== Protein levels across four human cancer cell lines: Jurkat, MCF-7, MV4-11 and SK-N-BE2 (rows 1–251 of 1511) ==

Whole-cell proteomes were measured label-free in four human cancer cell lines: Jurkat (T-cell leukaemia), MCF-7 (breast adenocarcinoma), MV4-11 (acute myeloid leukaemia) and SK-N-BE2 (neuroblastoma). Lysates of these lines were pooled as the protein source for pull-downs with phosphotyrosine peptides from receptor tyrosine kinases. The proteome of each line was profiled separately to show which potential binding partners, such as SH2- and PTB-domain proteins, each line contributes.

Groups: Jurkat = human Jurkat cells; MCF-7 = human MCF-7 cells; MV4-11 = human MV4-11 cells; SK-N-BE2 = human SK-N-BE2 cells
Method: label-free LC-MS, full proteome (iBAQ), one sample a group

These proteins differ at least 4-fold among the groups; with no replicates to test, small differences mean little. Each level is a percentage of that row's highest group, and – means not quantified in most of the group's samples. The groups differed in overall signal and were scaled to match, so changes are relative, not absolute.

gene,description,Jurkat,MCF-7,MV4-11,SK-N-BE2
H4C1,Histone H4,42,16,100,34
HSPB1,Heat shock protein beta-1,2,100,8,19
S100A11,Protein S100-A11,13,100,25,33
PRDX2,Peroxiredoxin-2,20,100,27,40
H3C15/H3-4/H3-3A/…,Histone H3.2,51,9,100,18
MSN,Moesin,52,18,100,31
LDHB,L-lactate dehydrogenase B chain,95,15,65,100
UCHL1,Ubiquitin carboxyl-terminal hydrolase isozyme L1,8,5,<1,100
PPIB,Peptidyl-prolyl cis-trans isomerase B,21,93,68,100
LGALS1,Galectin-1,2,51,100,96
CORO1A,Coronin-1A,100,28,59,2
KRT8,"Keratin, type II cytoskeletal 8",6,100,<1,<1
GSTP1,Glutathione S-transferase P,89,14,83,100
ANXA2/ANXA2P2,Annexin A2,15,79,35,100
ARHGDIB,Rho GDP-dissociation inhibitor 2,100,4,84,8
LYZ,Lysozyme C,<1,–,100,<1
AK2,"Adenylate kinase 2, mitochondrial",17,26,100,50
MT1G/MT1X/MT2A/…,Metallothionein-1G,19,14,100,5
PTMS,Parathymosin,37,100,1,69
FSCN1,Fascin,4,20,<1,100
S100A6,Protein S100-A6,<1,26,5,100
CD9,CD9 antigen,5,100,–,8
CAPG,Macrophage-capping protein,61,4,100,<1
CRABP2,Cellular retinoic acid-binding protein 2,6,100,<1,16
LCP1,Plastin-2,86,12,100,28
TMSB10,Thymosin beta-10,100,50,31,23
HSPA1A,Heat shock 70 kDa protein 1A/1B,42,100,27,20
ADA,Adenosine deaminase,100,16,19,9
HNRNPC,Heterogeneous nuclear ribonucleoprotein C,48,20,100,34
DBI,Acyl-CoA-binding protein,47,100,50,25
DPYSL2,Dihydropyrimidinase-related protein 2,50,19,34,100
RAC2,Ras-related C3 botulinum toxin substrate 2,100,–,64,1
FASN,Fatty acid synthase,19,100,29,85
PSAT1,Phosphoserine aminotransferase,76,25,100,81
ECH1,"Delta(3,5)-Delta(2,4)-dienoyl-CoA isomerase, mitochondrial",38,40,100,9
CTSD,Cathepsin D,36,100,66,20
VAT1,Synaptic vesicle membrane protein VAT-1 homolog,100,14,28,34
H1-0,Histone H1.0,17,83,4,100
GMFG,Glia maturation factor gamma,58,5,100,9
S100A13,Protein S100-A13,<1,100,<1,13
VDAC2,Non-selective voltage-gated ion channel VDAC2,14,13,71,100
SH3BGRL3,SH3 domain-binding glutamic acid-rich-like protein 3,53,48,100,12
CD63,CD63 antigen,2,54,100,30
S100A4,Protein S100-A4,2,3,100,18
WARS1,"Tryptophan--tRNA ligase, cytoplasmic",22,30,100,18
CAT,Catalase,12,13,100,35
COX4I1,"Cytochrome c oxidase subunit 4 isoform 1, mitochondrial",15,32,67,100
CKB,Creatine kinase B-type,8,100,2,24
CNN2,Calponin-2,49,5,100,18
SLC3A2,Amino acid transporter heavy chain SLC3A2,31,100,52,20
ALDH7A1,Alpha-aminoadipic semialdehyde dehydrogenase,<1,86,<1,100
REEP5,Receptor expression-enhancing protein 5,8,100,8,27
HMGN1,Non-histone chromosomal protein HMG-14,11,100,43,10
DAD1,Dolichyl-diphosphooligosaccharide--protein glycosyltransferase subunit DAD1,52,31,100,22
BOLA2,BolA-like protein 2,72,100,34,23
ACAT1,"Acetyl-CoA acetyltransferase, mitochondrial",48,24,86,100
ARPC1B,Actin-related protein 2/3 complex subunit 1B,35,28,100,24
KRT19,"Keratin, type I cytoskeletal 19",15,100,<1,<1
COX5B,"Cytochrome c oxidase subunit 5B, mitochondrial",14,28,86,100
KRT18,"Keratin, type I cytoskeletal 18",48,100,<1,<1
TMSB4X,Thymosin beta-4,81,4,100,19
ISOC1,Isochorismatase domain-containing protein 1,21,93,5,100
NPEPPS,Puromycin-sensitive aminopeptidase,32,100,20,37
VDAC1,Non-selective voltage-gated ion channel VDAC1,22,17,100,82
LONP1,"Lon protease homolog, mitochondrial",17,22,100,32
VASP,Vasodilator-stimulated phosphoprotein,10,22,100,9
LYPLA1,Acyl-protein thioesterase 1,16,17,100,36
SAMHD1,Deoxynucleoside triphosphate triphosphohydrolase SAMHD1,<1,7,100,12
VIM,Vimentin,36,10,4,100
CTTN,Src substrate cortactin,6,100,<1,69
RPS27L,Ribosomal protein eS27-like,37,7,41,100
TMED9,Transmembrane emp24 domain-containing protein 9,23,20,100,16
CYRIB,CYFIP-related Rac1 interactor B,41,16,100,66
ISOC2,Isochorismatase domain-containing protein 2,4,100,29,6
RNH1,Ribonuclease inhibitor,34,25,100,15
PRPS2,Ribose-phosphate pyrophosphokinase 2,100,25,45,51
CHI3L1,Chitinase-3-like protein 1,6,<1,100,<1
LMNA,Prelamin-A/C,9,79,81,100
DDC,Aromatic-L-amino-acid decarboxylase,<1,1,<1,100
DBNL,Drebrin-like protein,39,24,100,52
DYNLL2,"Dynein light chain 2, cytoplasmic",21,100,14,8
PDLIM1,PDZ and LIM domain protein 1,100,21,75,49
GRB2,Growth factor receptor-bound protein 2,39,25,100,14
NDUFB4,NADH dehydrogenase [ubiquinone] 1 beta subcomplex subunit 4,11,7,100,39
NAMPT,Nicotinamide phosphoribosyltransferase,26,100,12,34
NHERF1,Na(+)/H(+) exchange regulatory cofactor NHE-RF1,52,100,37,21
FBP1,"Fructose-1,6-bisphosphatase 1",5,100,10,<1
AKR1B1,Aldo-keto reductase family 1 member B1,60,<1,24,100
SLC25A11,Mitochondrial 2-oxoglutarate/malate carrier protein,33,24,100,34
HCLS1,Hematopoietic lineage cell-specific protein,60,4,100,6
BLVRB,Flavin reductase (NADPH),20,100,57,1
TUBB3,Tubulin beta-3 chain,7,57,13,100
ITGB2,Integrin beta-2,12,<1,100,6
CMPK1,UMP-CMP kinase,41,22,100,66
CRIP2,Cysteine-rich protein 2,<1,100,–,65
SYPL1,Synaptophysin-like protein 1,31,100,40,7
USP14,Ubiquitin carboxyl-terminal hydrolase 14,100,55,52,23
HK1,Hexokinase-1,21,60,8,100
NQO1,NAD(P)H dehydrogenase [quinone] 1,34,100,2,5
PYCARD,Apoptosis-associated speck-like protein containing a CARD,<1,20,100,<1
VDAC3,Non-selective voltage-gated ion channel VDAC3,16,5,100,44
CBR1,Carbonyl reductase [NADPH] 1,<1,94,60,100
DPYSL3,Dihydropyrimidinase-related protein 3,20,15,<1,100
MARCKSL1,MARCKS-related protein,25,40,16,100
GET3,ATPase GET3,41,100,22,44
ANXA1,Annexin A1,100,5,13,7
ADI1,Acireductone dioxygenase,31,100,21,21
UQCRC2,"Cytochrome b-c1 complex subunit 2, mitochondrial",21,27,100,75
TUBB2B,Tubulin beta-2B chain,12,46,10,100
VAMP8,Vesicle-associated membrane protein 8,–,10,100,2
GSTM3,Glutathione S-transferase Mu 3,22,100,<1,36
SYNGR2,Synaptogyrin-2,25,93,100,9
ECI1,"Enoyl-CoA delta isomerase 1, mitochondrial",3,60,100,62
DNPH1,5-hydroxymethyl-dUMP N-hydrolase,27,100,24,24
IFI16,Gamma-interferon-inducible protein 16,100,2,13,75
SH2D1A,SH2 domain-containing protein 1A,100,–,2,–
CKMT1A,"Creatine kinase U-type, mitochondrial",16,100,–,58
PRPH,Peripherin,<1,9,<1,100
ZYX,Zyxin,17,9,100,16
HLA-A,"HLA class I histocompatibility antigen, A alpha chain",100,5,36,33
CPNE3,Copine-3,22,100,15,22
DECR1,"2,4-dienoyl-CoA reductase [(3E)-enoyl-CoA-producing], mitochondrial",16,81,100,53
PLIN3,Perilipin-3,41,62,100,23
NOP10,H/ACA ribonucleoprotein complex subunit 3,29,40,100,19
TOMM40,Mitochondrial import receptor subunit TOM40 homolog,11,15,100,33
PFKM,"ATP-dependent 6-phosphofructokinase, muscle type",9,70,2,100
MARCKS,Myristoylated alanine-rich C-kinase substrate,66,<1,<1,100
DSTN,Destrin,85,100,36,12
NUCKS1,Nuclear ubiquitous casein and cyclin-dependent kinase substrate 1,27,100,11,77
TIMM13,Mitochondrial import inner membrane translocase subunit Tim13,17,33,100,88
UQCRC1,"Cytochrome b-c1 complex subunit 1, mitochondrial",20,21,100,55
ANXA4,Annexin A4,12,100,44,<1
SERPINH1,Serpin H1,8,100,21,22
TMEM33,Transmembrane protein 33,61,25,65,100
ACAA2,"3-ketoacyl-CoA thiolase, mitochondrial",16,100,24,47
PTPN6,Tyrosine-protein phosphatase non-receptor type 6,24,27,100,20
PGRMC1,Membrane-associated progesterone receptor component 1,31,100,22,78
S100A10,Protein S100-A10,100,95,6,18
COX5A,"Cytochrome c oxidase subunit 5A, mitochondrial",34,23,100,83
LACTB2,Endoribonuclease LACTB2,11,30,100,12
COQ6,"Ubiquinone biosynthesis monooxygenase COQ6, mitochondrial",<1,7,100,5
SH3BGRL,Adapter SH3BGRL,94,5,100,49
UBE2R2,Ubiquitin-conjugating enzyme E2 R2,54,5,100,8
QPRT,Nicotinate-nucleotide pyrophosphorylase [carboxylating],13,6,1,100
TMT1A,Thiol S-methyltransferase TMT1A,2,16,10,100
DCXR,L-xylulose reductase,25,68,100,22
RER1,Protein RER1,36,15,100,57
ABHD11,sn-1-specific diacylglycerol lipase ABHD11,13,100,24,8
TXNL1,Thioredoxin-like protein 1,26,100,53,19
CTSZ,Cathepsin Z,–,2,100,7
GNS,N-acetylglucosamine-6-sulfatase,12,100,38,20
ITGAL,Integrin alpha-L,5,1,100,1
NNT,"NAD(P) transhydrogenase, mitochondrial",30,17,100,76
ERLIN2,Erlin-2,30,14,100,49
MBNL1,Muscleblind-like protein 1,67,30,100,20
TMCO1,Calcium load-activated calcium channel,22,40,100,31
GSTZ1,Maleylacetoacetate isomerase,29,100,15,17
LMNB2,Lamin-B2,9,16,100,25
SEPTIN6,Septin-6,100,16,44,82
PCBD1,Pterin-4-alpha-carbinolamine dehydratase,12,100,19,51
NDUFB10,NADH dehydrogenase [ubiquinone] 1 beta subcomplex subunit 10,18,22,100,72
NDUFS6,"NADH dehydrogenase [ubiquinone] iron-sulfur protein 6, mitochondrial",14,31,100,65
DHCR7,7-dehydrocholesterol reductase,64,100,18,76
NDUFA2,NADH dehydrogenase [ubiquinone] 1 alpha subcomplex subunit 2,9,71,26,100
DNPEP,Aspartyl aminopeptidase,31,100,48,25
MAGOH/MAGOHB,Protein mago nashi homolog,33,13,100,52
RAB1B/RAB1C,Ras-related protein Rab-1B,64,100,9,46
RAP1GDS1,Rap1 GTPase-GDP dissociation stimulator 1,100,24,34,46
CD81,CD81 antigen,48,21,100,27
RBP1,Retinol-binding protein 1,3,3,–,100
ALCAM,CD166 antigen,10,58,1,100
CNDP2,Cytosolic non-specific dipeptidase,100,37,71,19
PRKCA,Protein kinase C alpha type,100,7,27,43
STX4,Syntaxin-4,65,53,100,10
QDPR,Dihydropteridine reductase,11,16,25,100
ATAD3A,ATPase family AAA domain-containing protein 3A,39,15,100,35
TMBIM6,Bax inhibitor 1,62,100,45,15
MAN2B1,Lysosomal alpha-mannosidase,5,14,100,11
PYGL,"Glycogen phosphorylase, liver form",7,13,100,27
CTNNA1,Catenin alpha-1,6,100,4,25
RPS6KB1,Ribosomal protein S6 kinase beta-1,14,100,11,11
ASNS,Asparagine synthetase [glutamine-hydrolyzing],51,24,100,34
PRTN3,Myeloblastin,11,–,100,–
SIGMAR1,Sigma non-opioid intracellular receptor 1,38,<1,68,100
DIAPH1,Protein diaphanous homolog 1,100,52,43,22
IGF2BP1,Insulin-like growth factor 2 mRNA-binding protein 1,42,3,53,100
TPT1,Translationally-controlled tumor protein,26,100,46,16
CNN3,Calponin-3,<1,–,<1,100
ACADVL,"Very long-chain specific acyl-CoA dehydrogenase, mitochondrial",37,36,100,24
FLNB,Filamin-B,85,100,66,21
EVL,Ena/VASP-like protein,100,2,27,10
IMPA1,Inositol monophosphatase 1,68,11,100,30
FHL1,Four and a half LIM domains protein 1,30,11,3,100
FYB1,FYN-binding protein 1,100,<1,7,<1
UGP2,UTP--glucose-1-phosphate uridylyltransferase,34,65,100,22
STT3A,Dolichyl-diphosphooligosaccharide--protein glycosyltransferase subunit STT3A,21,34,100,47
MZB1,Marginal zone B- and B1-cell-specific protein,100,–,4,–
CTSB,Cathepsin B,23,27,70,100
AK1,Adenylate kinase isoenzyme 1,2,55,17,100
LGALS9,Galectin-9,100,1,81,4
MACROH2A1,Core histone macro-H2A.1,7,3,100,9
HSPB8,Heat shock protein beta-8,18,100,–,–
ALDH2,"Aldehyde dehydrogenase, mitochondrial",<1,7,–,100
S100A16,Protein S100-A16,2,100,–,2
PTBP3,Polypyrimidine tract-binding protein 3,19,52,100,3
LTA4H,Leukotriene A-4 hydrolase,64,100,7,66
DBH,Dopamine beta-hydroxylase,<1,<1,<1,100
CYC1,"Cytochrome c1, heme protein, mitochondrial",8,13,100,30
PSMB9,Proteasome subunit beta type-9,100,<1,10,11
SLC1A5,Neutral amino acid transporter B(0),37,46,100,15
OXCT1,"Succinyl-CoA:3-ketoacid coenzyme A transferase 1, mitochondrial",100,19,40,31
GPX4,Phospholipid hydroperoxide glutathione peroxidase GPX4,56,84,100,9
PYCR2,Pyrroline-5-carboxylate reductase 2,100,24,59,52
GALK1,Galactokinase,35,51,100,24
RHEB,GTP-binding protein Rheb,48,92,24,100
MAP1B,Microtubule-associated protein 1B,7,13,–,100
EFHD2,EF-hand domain-containing protein D2,89,18,100,27
TRMT112,Multifunctional methyltransferase subunit TRM112-like protein,52,48,14,100
RCN1,Reticulocalbin-1,13,55,24,100
CKAP4,Cytoskeleton-associated protein 4,21,74,2,100
COX6B1,Cytochrome c oxidase subunit 6B1,24,67,96,100
CNTN1,Contactin-1,<1,<1,<1,100
MT-CO2,Cytochrome c oxidase subunit 2,16,21,79,100
ACSL1,Long-chain-fatty-acid--CoA ligase 1,7,8,100,32
SERPINB6,Serpin B6,19,100,50,69
THY1,Thy-1 membrane glycoprotein,2,–,–,100
ALDH6A1,"Methylmalonate-semialdehyde/malonate-semialdehyde dehydrogenase [acylating], mitochondrial",36,100,25,6
ME2,"NAD-dependent malic enzyme, mitochondrial",100,9,86,37
AZU1,Azurocidin,<1,–,100,–
SLC25A6,ADP/ATP translocase 3,20,14,100,53
SELENBP1,Methanethiol oxidase,21,100,1,2
ACSF3,"Malonate--CoA ligase ACSF3, mitochondrial",100,28,19,12
ALDOC,Fructose-bisphosphate aldolase C,40,100,10,88
MYO1G,Unconventional myosin-Ig,100,9,25,9
PSPH,Phosphoserine phosphatase,51,24,100,50
RNASEH2C,Ribonuclease H2 subunit C,79,24,100,24
RPS4Y1,"Small ribosomal subunit protein eS4, Y isoform 1",15,–,100,2
SPTBN1,"Spectrin beta chain, non-erythrocytic 1",100,34,21,92
MYO1B,Unconventional myosin-Ib,30,45,2,100
PPA2,"Inorganic pyrophosphatase 2, mitochondrial",41,100,76,19
NIPSNAP1,Protein NipSnap homolog 1,100,91,22,95
STARD10,START domain-containing protein 10,42,100,–,6
TMEM63A,Mechanosensitive cation channel TMEM63A,3,39,100,2
INA,Alpha-internexin,1,8,<1,100
GLS,"Glutaminase kidney isoform, mitochondrial",35,14,17,100
RNASEH2A,Ribonuclease H2 subunit A,100,22,70,14
TYMP,Thymidine phosphorylase,3,<1,100,1
RNASEH2B,Ribonuclease H2 subunit B,100,8,50,8
NCAM1,Neural cell adhesion molecule 1,<1,<1,<1,100
COLGALT1,Procollagen galactosyltransferase 1,18,19,100,47
DLK1,Protein delta homolog 1,16,–,–,100

Each line's lineage markers peak where expected. Keratin 8 and CRABP2 are highest in MCF-7, lysozyme and myeloblastin in MV4-11, UCHL1 and fascin in SK-N-BE2, and coronin-1A, adenosine deaminase and cyclin D3 in Jurkat. Lysozyme was not detected in MCF-7.